== Cellular proteome of Staphylococcus aureus USA300 LAC across growth in TSB: 3, 6 and 16 hours (rows 1–246 of 492) ==

Cultures of the community-associated methicillin-resistant S. aureus strain USA300 LAC were grown in tryptic soy broth. Cell pellets were collected at 3, 6 and 16 hours, spanning exponential growth through stationary phase. The cell pellets were separated from the culture supernatant and analysed on their own. As S. aureus exhausts glucose in rich medium, carbon catabolite repression by CcpA is relieved, and the bacterium switches to amino acids and other alternative carbon sources.

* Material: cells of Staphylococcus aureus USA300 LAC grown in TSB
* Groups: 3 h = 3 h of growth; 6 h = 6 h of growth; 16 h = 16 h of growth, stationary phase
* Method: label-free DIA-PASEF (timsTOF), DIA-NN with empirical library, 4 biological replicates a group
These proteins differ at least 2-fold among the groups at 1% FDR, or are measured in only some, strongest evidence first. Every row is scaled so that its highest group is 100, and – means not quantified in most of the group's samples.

symbol	protein_name	3 h	6 h	16 h
hutU	Urocanate hydratase	1	60	100
hutI	Imidazolonepropionase	1	57	100
acsA	Putative long chain fatty acid-CoA ligase VraA	<1	39	100
SAUSA300_0225	Probable acetyl-CoA acyltransferase	2	26	100
SAUSA300_0226	enoyl-CoA hydratase	<1	26	100
bioB	Biotin synthase	2	1	100
rocA	1-pyrroline-5-carboxylate dehydrogenase	3	52	100
putA	proline dehydrogenase	2	55	100
murP	PTS system MurNAc-GlcNAc-specific EIIBC component	2	36	100
fadD	Acyl-CoA dehydrogenase FadD	<1	18	100
aldA	Putative aldehyde dehydrogenase AldA	3	54	100
lacA	Galactose-6-phosphate isomerase subunit LacA	3	46	100
SAUSA300_2576	Phosphotransferase system, fructose-specific IIABC component	3	100	57
acuA	Acetoin utilization protein AcuA	4	42	100
pckA	Phosphoenolpyruvate carboxykinase (ATP)	4	74	100
bioD	ATP-dependent dethiobiotin synthetase BioD	3	2	100
nanA	N-acetylneuraminate lyase	3	100	84
SAUSA300_1797	Uncharacterized protein	100	18	4
lacB	Galactose-6-phosphate isomerase subunit LacB	4	55	100
psmA4	Phenol-soluble modulin alpha 4 peptide	3	95	100
mupG	6-phospho-N-acetylmuramidase	3	45	100
uhpT	Hexose phosphate transport protein	4	56	100
epiF	Lantibiotic epidermin immunity protein F	5	24	100
psmA1	Phenol-soluble modulin alpha 1 peptide	3	100	88
SAUSA300_0636	Dihydroxyacetone kinase, DhaK subunit	6	53	100
arcA	Arginine deiminase	2	36	100
SAUSA300_0195	RpiR family transcriptional regulator	3	53	100
rocD	Ornithine aminotransferase	5	41	100
lacF	PTS system lactose-specific EIIA component	4	53	100
lip	triacylglycerol lipase	7	79	100
SAUSA300_2132	UPF0457 protein SAUSA300_2132	7	82	100
lacD	Tagatose 1,6-diphosphate aldolase	8	43	100
emp	Extracellular matrix protein-binding protein emp	6	42	100
fbp	Fructose-1,6-bisphosphatase class 3	8	65	100
nirB	Nitrite reductase [NAD(P)H], large subunit	100	9	4
SAUSA300_1067	Antibacterial protein	6	79	100
lacG	6-phospho-beta-galactosidase	9	35	100
rocF	Arginase	9	49	100
SAUSA300_0637	phosphoenolpyruvate--glycerone phosphotransferase	11	67	100
drp35	Lactonase drp35	11	64	100
crtP	4,4'-diaponeurosporene oxygenase	10	42	100
SAUSA300_0916	Putative phosphoesterase SAUSA300_0916	11	48	100
SAUSA300_0331	Uncharacterized protein	7	100	71
SAUSA300_2269	Uncharacterized protein	100	31	10
SAUSA300_1536	Threonylcarbamoyladenosine tRNA methylthiotransferase MtaB	100	21	8
acuC	Acetoin utilization protein AcuC	7	44	100
trhO	tRNA uridine(34) hydroxylase	100	15	4
bioA	Adenosylmethionine-8-amino-7-oxononanoate aminotransferase	10	8	100
gltA	Citrate synthase	12	65	100
lacE	PTS system lactose-specific EIICB component	7	48	100
pnbA	Carboxylic ester hydrolase	8	38	100
SAUSA300_2590	Flavin reductase like domain-containing protein	13	66	100
thiM	Hydroxyethylthiazole kinase	12	78	100
malR	Maltose operon transcriptional repressor	12	54	100
SAUSA300_1479	Transposon-related protein	10	28	100
pdp	Pyrimidine-nucleoside phosphorylase	15	48	100
SAUSA300_0046	Uncharacterized protein	100	19	5
fadE	Putative long chain fatty acid-CoA ligase VraA	4	43	100
SAUSA300_0385	General stress protein 17M-like domain-containing protein	12	49	100
SAUSA300_2418	Carboxymuconolactone decarboxylase-like domain-containing protein	12	22	100
SAUSA300_2164	Uncharacterized protein	11	54	100
crtQ	4,4'-diaponeurosporenoate glycosyltransferase	12	46	100
SAUSA300_0330	Ascorbate-specific PTS system EIIC component	8	100	90
SAUSA300_2344	uroporphyrinogen-III C-methyltransferase	100	32	9
SAUSA300_1706	Radical SAM core domain-containing protein	100	35	14
rlmN	Probable dual-specificity RNA methyltransferase RlmN	100	43	12
murQ	N-acetylmuramic acid 6-phosphate etherase	17	88	100
argF	Ornithine carbamoyltransferase	13	55	100
SAUSA300_1899	Isochorismatase-like domain-containing protein	100	34	13
SAUSA300_0638	phosphoenolpyruvate--glycerone phosphotransferase	12	65	100
SAUSA300_1070	Acetyltransferase, GNAT family	17	53	100
arcC1	Carbamate kinase 1	14	49	100
SAUSA300_0316	ROK family protein	18	94	100
SAUSA300_1988	Delta-hemolysin	11	100	69
betB	Betaine-aldehyde dehydrogenase	17	66	100
SAUSA300_1976	Probable succinyl-diaminopimelate desuccinylase	14	43	100
tenA	Aminopyrimidine aminohydrolase	16	96	100
SAUSA300_2639	Cold shock protein CspA	100	31	10
gudB	Glutamate dehydrogenase	18	66	100
SAUSA300_1993	Kinase, pfkB family	100	14	21
isaB	Immunodominant staphylococcal antigen B	17	62	100
SAUSA300_0129	Diacetyl reductase [(S)-acetoin forming]	15	55	100
icd	Isocitrate dehydrogenase [NADP]	20	76	100
pflB	Formate acetyltransferase	20	93	100
SAUSA300_0320	triacylglycerol lipase	14	33	100
SAUSA300_0067	Universal stress protein family	18	39	100
hemA	Glutamyl-tRNA reductase	100	37	14
SAUSA300_1332	5'-3' exonuclease	100	71	19
SAUSA300_2482	Uncharacterized protein	21	90	100
lipA	Lipoyl synthase	100	43	16
SAUSA300_1569	Peptidase, U32 family	100	31	15
ald2	Alanine dehydrogenase 2	22	56	100
ndk	Nucleoside diphosphate kinase	20	67	100
SAUSA300_0055	Alcohol dehydrogenase, zinc-containing	16	42	100
fhuA	Ferrichrome transport ATP-binding protein fhuA	100	39	17
hutH	Histidine ammonia-lyase	23	90	100
manA	Mannose-6-phosphate isomerase	16	100	59
SAUSA300_2254	Putative 2-hydroxyacid dehydrogenase SAUSA300_2254	20	49	100
panD	Aspartate 1-decarboxylase	100	15	14
SAUSA300_0340	FMN-dependent NADPH-azoreductase	16	34	100
SAUSA300_1759	DUF4888 domain-containing protein	–	10	100
thiE	Thiamine-phosphate synthase	22	100	88
SAUSA300_2631	Putative N-acetyltransferase	16	39	100
SAUSA300_1456	Alpha-amylase	19	67	100
miaB	tRNA-2-methylthio-N(6)-dimethylallyladenosine synthase	100	65	26
betA	Oxygen-dependent choline dehydrogenase	20	67	100
odhA	2-oxoglutarate dehydrogenase E1 component	25	69	100
crtM	4,4'-diapophytoene synthase	21	50	100
SAUSA300_0711	Putative lipid kinase SAUSA300_0711	18	40	100
SAUSA300_0232	DUF488 domain-containing protein	15	100	53
rbsD	D-ribose pyranase	23	88	100
SAUSA300_1570	Peptidase, U32 family	100	33	17
gntK	Gluconate kinase	20	100	77
SAUSA300_0339	Luciferase-like domain-containing protein	16	40	100
SAUSA300_1656	Putative universal stress protein SAUSA300_1656	22	47	100
recQ	DNA helicase RecQ	100	39	28
hutG	Formimidoylglutamase	24	47	100
odhB	Dihydrolipoyllysine-residue succinyltransferase component of 2-oxoglutarate dehydrogenase complex	23	62	100
katA	Catalase	27	59	100
SAUSA300_0214	Xylose isomerase-like TIM barrel domain-containing protein	18	72	100
fosB	Metallothiol transferase FosB	19	81	100
queH	Epoxyqueuosine reductase QueH	100	36	23
SAUSA300_0174	Uncharacterized protein	100	50	19
SAUSA300_2575	Transcriptional antiterminator, BglG family	24	67	100
acnA	Aconitate hydratase	27	67	100
ahpC	Alkyl hydroperoxide reductase C	24	44	100
SAUSA300_1875	Exonuclease	100	60	20
SAUSA300_2327	Pyridoxamine 5'-phosphate oxidase N-terminal domain-containing protein	19	49	100
hpf	Ribosome hibernation promotion factor	25	74	100
spxA	Global transcriptional regulator Spx	39	23	100
SAUSA300_1220	DNA-binding response regulator, LuxR family	100	32	20
tdcB	L-threonine dehydratase catabolic TdcB	16	91	100
ftnA	Bacterial non-heme ferritin	22	62	100
psuG	Pseudouridine-5'-phosphate glycosidase	20	38	100
ugtP	Processive diacylglycerol beta-glucosyltransferase	100	25	27
fumC	Fumarate hydratase class II	24	59	100
ribD	Riboflavin biosynthesis protein RibD	22	100	51
menE	2-succinylbenzoate--CoA ligase	100	58	28
SAUSA300_1997	UPF0033 domain-containing protein	100	49	23
SAUSA300_1858	Radical SAM core domain-containing protein	100	25	–
rnmV	Ribonuclease M5	100	63	27
SAUSA300_2460	Acetyltransferase family protein	23	51	100
crtN	4,4'-diapophytoene desaturase (4,4'-diaponeurosporene-forming)	26	57	100
SAUSA300_0172	Uncharacterized protein	21	53	100
clpL	ATP-dependent Clp protease ATP-binding subunit ClpL	27	53	100
SAUSA300_2485	Methylated-DNA--protein-cysteine methyltransferase	26	66	100
SAUSA300_2275	Oxidoreductase, short chain dehydrogenase/reductase family	29	69	100
gntR	Gluconate operon transcriptional repressor	28	100	91
SAUSA300_0208	Putative maltose ABC transporter, ATP-binding protein	27	100	67
SAUSA300_1236	CAP domain-containing protein	100	58	18
SAUSA300_1510	5-formyltetrahydrofolate cyclo-ligase	31	65	100
glvC	PTS system, arbutin-like IIBC component	26	71	100
ald1	Alanine dehydrogenase 1	16	88	100
SAUSA300_1302	Uncharacterized protein SAUSA300_1302	100	54	28
SAUSA300_1728	Oxidoreductase, aldo/keto reductase family	28	54	100
SAUSA300_0024	Metallo-beta-lactamase family protein	100	68	25
SAUSA300_0209	Maltodextrin-binding protein	30	100	93
deoC	Deoxyribose-phosphate aldolase	25	57	100
SAUSA300_0753	Epimerase family protein SAUSA300_0753	29	55	100
SAUSA300_0721	Transferrin receptor	100	47	33
SAUSA300_2279	LysR family regulatory protein	30	100	99
ftsL	Cell division protein FtsL	100	45	18
mtlF	PTS system mannitol-specific EIICB component	28	100	64
ribH	6,7-dimethyl-8-ribityllumazine synthase	25	100	95
dps	General stress protein 20U	28	46	100
lytM	Glycyl-glycine endopeptidase LytM	100	45	20
arcC2	Carbamate kinase 2	22	42	100
aldA2	Aldehyde dehydrogenase	28	45	100
opuCb	Glycine betaine/carnitine/choline ABC transporter	28	93	100
SAUSA300_2235	Iron compound ABC transporter, iron compound-binding protein	100	43	32
SAUSA300_1856	DJ-1/PfpI domain-containing protein	27	47	100
SAUSA300_1698	YtxH domain-containing protein	27	47	100
SAUSA300_0704	ABC transporter, ATP-binding protein	100	75	30
SAUSA300_0786	Organic hydroperoxide resistance protein-like	24	49	100
SAUSA300_1716	FAD-dependent urate hydroxylase HpyO/Asp monooxygenase CreE-like FAD/NAD(P)-binding domain-containing protein	28	54	100
SAUSA300_2147	Alcohol dehydrogenase, zinc-containing	26	51	100
SAUSA300_1654	Uncharacterized peptidase SAUSA300_1654	31	54	100
treP	PTS system, trehalose-specific IIBC component	28	100	66
SAUSA300_1898	Rhamnogalacturonase A/B/Epimerase-like pectate lyase domain-containing protein	31	69	100
sdhB	succinate dehydrogenase	25	54	100
opuCa	Quaternary amine transport ATP-binding protein	33	100	95
SAUSA300_0307	5'-nucleotidase, lipoprotein e(P4) family	30	100	99
ribE	Riboflavin synthase	24	100	71
SAUSA300_0213	Oxidoreductase, Gfo/Idh/MocA family	28	100	100
SAUSA300_1808	Amino acid ABC transporter, permease/substrate-binding protein	100	46	30
SAUSA300_0197	Sce7726 family protein	100	61	25
clfA	Clumping factor A	29	52	100
SAUSA300_1248	Uncharacterized protein SAUSA300_1248	32	58	100
nirD	Nitrite reductase [NAD(P)H], small subunit	100	54	26
SAUSA300_2620	UPF0312 protein SAUSA300_2620	29	46	100
SAUSA300_0274	Uncharacterized protein	100	47	33
nanE	Putative N-acetylmannosamine-6-phosphate 2-epimerase	36	100	89
SAUSA300_2518	Uncharacterized hydrolase SAUSA300_2518	28	51	100
sucC	Succinate--CoA ligase [ADP-forming] subunit beta	35	70	100
SAUSA300_1058	Alpha-hemolysin	27	100	73
opuCc	Glycine betaine/carnitine/choline ABC transporter	32	100	100
SAUSA300_1974	Uncharacterized leukocidin-like protein 1	35	35	100
SAUSA300_1208	Uncharacterized protein	100	61	33
sdhA	succinate dehydrogenase	27	57	100
SAUSA300_0090	TfoX N-terminal domain-containing protein	100	33	21
SAUSA300_2261	HTH deoR-type domain-containing protein	35	57	100
SAUSA300_1975	Uncharacterized leukocidin-like protein 2	35	81	100
glpK	Glycerol kinase	37	43	100
SAUSA300_1224	Uncharacterized protein	27	100	67
nrdD	Anaerobic ribonucleotide reductase, large subunit	61	100	29
SAUSA300_2461	Glyoxalase family protein	34	61	100
SAUSA300_1186	YlbF family regulator	100	55	26
epiB	Lantibiotic epidermin biosynthesis protein EpiB	34	71	100
SAUSA300_0198	Sce7725 family protein	27	49	100
rbsK	Ribokinase	37	100	97
prmC	Release factor glutamine methyltransferase	100	53	28
SAUSA300_0618	ABC transporter, substrate-binding protein	34	58	100
SAUSA300_0175	Putative lipoprotein	100	66	33
SAUSA300_2143	DUF2273 domain-containing protein	28	48	100
fruA	Fructose specific permease	100	51	35
SAUSA300_0180	Integral membrane protein LmrP	20	100	90
SAUSA300_0676	Anion transporter family protein	31	72	100
pxpA	5-oxoprolinase subunit A	35	69	100
cvfC	Conserved virulence factor C	100	62	39
glnR	Glutamine synthetase repressor	100	64	32
arcB	Ornithine carbamoyltransferase	34	73	100
SAUSA300_1807	Amino acid ABC transporter, ATP-binding protein	100	46	32
SAUSA300_2258	Putative formate dehydrogenase SAUSA300_2258	36	54	100
SAUSA300_0683	Transcriptional regulator, DeoR family	100	60	37
ctaB	Protoheme IX farnesyltransferase	100	32	15
SAUSA300_2355	Putative lipoprotein	100	68	31
glpF	Glycerol uptake facilitator	29	45	100
SAUSA300_1734	Uncharacterized protein	100	53	29
asp23	Alkaline shock protein 23	34	49	100
copZ	Copper chaperone CopZ	32	71	100
SAUSA300_2579	N-acetylmuramoyl-L-alanine amidase domain protein	33	88	100
SAUSA300_2146	Zinc-type alcohol dehydrogenase-like protein	36	53	100
SAUSA300_1478	Putative lipoprotein	35	54	100
sbi	Immunoglobulin-binding protein Sbi	33	100	85
SAUSA300_2298	Quinolone resistance protein NorB	100	62	32
SAUSA300_1215	Uncharacterized protein	31	43	100
udk	Uridine kinase	100	55	31
SAUSA300_1574	UPF0297 protein SAUSA300_1574	31	52	100
SAUSA300_1099	Uncharacterized protein	100	55	30
SAUSA300_2315	Uncharacterized lipoprotein SAUSA300_2315	26	52	100
SAUSA300_2497	Aminotransferase	35	62	100
argH	Argininosuccinate lyase	100	78	26
SAUSA300_1787	HIT family protein	36	53	100
SAUSA300_0798	Lipoprotein	100	46	41
SAUSA300_2257	DUF1641 domain-containing protein	36	57	100
SAUSA300_0200	Peptide ABC transporter, ATP-binding protein	100	55	34

Proteins peaking at 16 hours include those for histidine utilisation (HutU, HutI), proline and arginine catabolism (PutA, RocA, RocD, ArcA), fatty acid degradation (FadD, SAUSA300_0225/0226) and gluconeogenesis (PckA). The biotin synthesis enzymes BioB and BioD are also near their lowest before 16 hours. Together these fit the shift away from glucose once cultures enter stationary phase. Argininosuccinate synthase (ArgG) and a cytochrome bd oxidase subunit are instead highest at 3 hours."